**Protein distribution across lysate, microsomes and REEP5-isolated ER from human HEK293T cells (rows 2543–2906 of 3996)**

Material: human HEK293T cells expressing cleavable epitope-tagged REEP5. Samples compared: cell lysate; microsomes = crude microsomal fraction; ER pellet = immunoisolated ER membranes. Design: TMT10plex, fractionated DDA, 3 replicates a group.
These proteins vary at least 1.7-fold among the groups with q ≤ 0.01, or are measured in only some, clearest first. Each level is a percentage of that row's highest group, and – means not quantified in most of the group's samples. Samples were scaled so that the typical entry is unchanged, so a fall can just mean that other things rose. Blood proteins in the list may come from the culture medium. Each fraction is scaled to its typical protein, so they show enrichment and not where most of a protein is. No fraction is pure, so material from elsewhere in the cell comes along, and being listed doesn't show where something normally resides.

Gene,cell lysate,microsomes,ER pellet
LAMA5,39,51,100
MRPL1,100,48,36
PLCD1,34,50,100
ANKHD1,100,72,45
ARHGAP8,100,74,46
SDC4,28,57,100
HMGB2,43,100,43
ERCC4,67,46,100
WARS2,100,36,54
SF3B2,55,100,36
MON2,100,58,42
CHMP4B,38,61,100
ALDH16A1,46,94,100
RABGGTA,100,59,45
MRPL22,45,51,100
ARPC5,100,62,37
TBCB,100,60,45
HJURP,40,100,85
MCM2,100,64,38
BACH1,100,69,40
METTL13,100,70,45
MED6,90,100,41
FNBP4,100,52,47
PCID2,100,84,45
IGSF3,40,72,100
YWHAZ,100,70,42
EFL1,100,64,47
PGLS,61,47,100
ECHS1,100,37,57
HSDL2,36,42,100
CNDP2,100,79,47
SMC2,100,69,44
NDUFS8,100,32,30
ZNF274,43,100,41
BAIAP2L1,100,68,46
ALDH2,100,36,61
AZI2,100,71,46
SLC4A7,31,58,100
ARFGAP2,100,67,44
RALGAPB,50,49,100
MRPL12,100,42,69
NUDT1,100,60,42
INTS8,44,77,100
FAM91A1,85,100,44
NRF1,100,54,47
ERCC5,100,56,40
VBP1,64,100,39
PABPN1,35,100,43
CAPN2,100,55,46
NUP98,38,40,100
THG1L,100,67,48
RIF1,100,59,42
RRBP1,36,100,44
TOP2B,100,83,44
PSMA6,55,100,45
DDX28,100,47,34
PPP1R9A,29,100,42
ZNF512,36,100,44
DDT,100,55,40
EPB41L5,36,100,83
NAXE,65,46,100
EIF2B3,100,95,37
NRP1,33,56,100
PGM2L1,100,72,44
DDX5,100,69,37
DARS2,100,36,52
RMDN1,100,46,43
RBM3,79,100,33
HNRNPR,52,100,37
MSI1,32,100,54
WDR48,100,80,42
MAP2K4,100,64,44
NUP107,37,42,100
TBC1D24,95,100,47
IDH3G,100,37,49
ANGEL1,37,69,100
NRBP1,51,38,100
BAX,100,42,67
TXLNA,100,85,45
ROCK2,100,67,45
CDK13,89,100,43
STAU2,35,100,55
TAF4,92,100,47
HMGXB4,100,77,39
CAND2,100,62,44
TSPAN3,43,100,94
CFDP1,100,71,47
ZNF865,38,46,100
ACTN4,100,61,42
UTP11,32,100,46
BCS1L,54,33,100
ADISSP,48,56,100
PDSS2,54,100,37
NT5C3A,48,38,100
HPF1,100,69,43
SPOUT1,42,100,35
GLRX3,100,72,46
MAPK9,46,42,100
TRIM4,43,100,92
TTLL12,44,43,100
SSH2,30,100,43
BRAP,100,77,44
RRP15,34,100,33
MIEN1,100,44,38
EPB41L2,100,99,44
UBR1,55,41,100
ARHGAP11A,36,100,46
WDR74,29,100,43
USP22,100,63,43
RAD54L2,57,47,100
CLTA,100,91,37
APEX1,97,100,48
VPS13B,44,53,100
URGCP,48,43,100
TOPBP1,58,43,100
POLDIP2,100,40,68
SUPV3L1,100,37,39
UQCC1,100,32,45
UBL4A,44,38,100
NDUFA6,100,37,61
DHX9,76,100,38
CPVL,43,63,100
MRPL9,48,35,100
NCBP1,62,100,41
LUC7L,100,83,41
ARL13B,33,100,53
ZFYVE19,57,41,100
HECTD4,100,83,46
MFHAS1,42,44,100
RPL9,36,100,41
MAPK14,100,67,45
LAMTOR1,42,100,72
DGAT1,48,43,100
ATP6V1E1,58,100,44
HNRNPA0,50,100,36
PRDM10,58,100,44
SUGT1,100,60,43
CIT,100,61,49
FAM50A,100,72,43
EIF3G,100,81,47
GOPC,100,67,45
MDC1,100,66,45
BPTF,100,79,45
RMND5A,100,84,45
ATE1,100,73,45
HSPA9,100,37,51
SRSF10,37,100,93
UQCRC1,100,39,29
PSMB6,63,100,48
SPC24,100,70,34
WDR75,69,100,41
BCR,100,73,45
POLG2,100,38,76
ZNF142,34,100,43
RPE,100,69,48
TBC1D5,52,42,100
CRYGD,56,42,100
EPHA3,40,92,100
ZNF346,65,100,31
AHSA1,100,84,43
PDF,49,41,100
UBE2K,100,69,47
CDC34,100,70,40
TUBGCP6,47,100,58
NCK1,56,47,100
TMEM51,37,74,100
IRF2BP2,100,45,47
ANKRD11,55,46,100
SLC30A5,45,53,100
EIF3L,100,86,44
COA1,61,30,100
CLN5,40,52,100
C1QBP,100,33,50
SQSTM1,41,56,100
SPAG5,100,75,45
MINDY2,41,63,100
SMNDC1,61,100,34
MTIF2,60,39,100
HSPA8,44,49,100
KBTBD4,100,75,41
TBP,76,100,41
TBC1D23,49,48,100
PCBD1,100,60,43
ZNF184,35,100,63
CCDC59,36,100,39
ITGA5,29,69,100
MTG1,100,40,63
MLF2,42,60,100
PWWP2A,100,91,37
VPS18,100,82,47
CUEDC2,100,53,36
SUMO3,100,63,47
NKRF,41,100,38
AQR,40,100,54
NARS2,64,40,100
NELFCD,100,69,47
OFD1,49,100,71
FAM76B,100,57,45
RBL2,59,38,100
NOM1,37,100,50
RPP38,55,100,40
CLP1,100,62,43
RRAGC,69,100,42
PSMA7,46,85,100
ANXA4,100,85,46
PSME4,100,98,45
TRMT13,100,70,45
MDH1,100,75,45
NBPF10,33,100,49
DDX18,38,100,46
NOL9,44,100,56
PITPNB,100,64,47
AAK1,65,100,43
ZNF3,35,100,53
RNF19A,40,100,49
NVL,33,100,54
DDHD1,43,42,100
FGFR2,100,74,45
PRDM15,86,100,45
GPBP1,40,38,100
WDR12,46,100,37
NUDCD2,100,72,44
OGA,100,54,46
BRIP1,100,59,48
TAF1A,52,100,39
SUSD5,41,74,100
BLOC1S3,100,64,46
MAP1B,100,58,46
MARCKS,40,100,68
PNISR,100,61,50
SESN3,100,58,41
HEBP1,100,61,46
FXR2,94,100,38
PTPN11,100,73,43
STMN1,39,70,100
KLC2,100,63,47
NIP7,34,100,33
HNRNPDL,45,100,37
NCOR1,100,72,51
MTHFD1L,100,37,59
YARS2,100,44,96
CDC123,100,71,41
EIF4A3,63,100,39
SDAD1,65,100,35
COX5B,100,40,56
CLIC4,100,79,46
DSN1,47,60,100
NOL10,35,100,40
SUMO2,100,65,49
SKA1,100,59,47
AIMP1,60,100,48
RUVBL1,100,99,47
IPO11,100,56,40
LAS1L,41,100,75
DDAH1,100,81,41
USP39,80,100,46
SOS2,100,65,44
RABEP1,100,69,45
BUB1,75,100,38
ALKBH2,89,100,41
NUSAP1,39,96,100
GLYR1,35,73,100
SEC23B,100,83,49
SNRPF,91,100,43
MYH9,100,66,42
HDGFL2,100,82,46
VPS4A,94,100,45
UBE2H,45,41,100
ISG20L2,39,100,79
CSNK1E,100,100,47
BDH2,100,62,45
CTPS2,100,60,46
HSPA1A,44,45,100
MRPS17,100,68,47
TKFC,100,68,39
BABAM1,100,79,42
EML3,100,79,44
ORC2,100,84,50
ARID1A,100,83,47
R3HDM2,68,36,100
TALDO1,100,72,48
CBX3,96,100,40
NDUFS3,68,36,100
TTLL5,50,100,70
RNF40,100,57,46
DDX56,38,100,80
PHF10,66,100,38
VPS33B,100,59,50
NGDN,33,100,50
WWP1,51,100,92
NIF3L1,51,60,100
DPP8,47,48,100
RRP1,36,100,43
SRSF9,37,100,38
SPATA2,38,100,30
IMP4,37,100,41
KIF20B,100,77,41
ZNF770,39,100,74
HUS1,48,46,100
TBC1D13,100,71,48
FSAF1,47,100,37
ESD,100,79,46
SCRN3,48,47,100
SEC24B,48,100,62
HMGB1,47,100,50
XIAP,100,49,45
CSTF2T,100,79,48
ANAPC4,77,100,40
AFF4,100,62,45
TRIM3,100,67,42
FSD1,48,50,100
ZPR1,100,58,45
XAB2,41,100,59
MEN1,55,100,42
NUP85,41,70,100
CXADR,41,75,100
TCF3,100,89,44
SFXN1,53,36,100
AVL9,44,60,100
ABCA2,42,43,100
DENND5B,46,47,100
YARS1,100,73,47
DPYSL5,76,100,42
CAMK1,100,65,45
ZNF468,39,64,100
SRP14,40,100,41
SLC30A1,30,75,100
NAA50,100,78,48
CHORDC1,100,71,47
ERCC8,99,100,37
UQCRFS1,69,100,30
PRCC,100,41,42
LSM6,83,100,46
GATD3B,100,44,45
FBXO11,58,100,45
ATP5PO,100,39,57
TXLNG,100,93,45
WDR41,47,47,100
NCOA5,100,80,37
TRAPPC11,100,80,48
MAK16,38,100,58
SAAL1,100,58,50
NARF,100,78,42
STARD7,100,68,45
ITGA1,35,71,100
MYO1C,38,100,45
TLN2,77,100,43
RPUSD4,69,39,100
KCTD10,61,100,40
DSG2,46,90,100
CLASP1,100,68,48
PURB,43,100,45
DMXL1,94,100,48
NFU1,100,47,67
AP2A2,68,100,47
PSME2,100,77,48
THUMPD1,94,100,44
ATP5PB,100,41,37
C15orf39,40,71,100
SIN3B,100,86,48
KIRREL1,35,73,100
RPS2,40,100,48
PTGR3,40,54,100
NHP2,40,100,40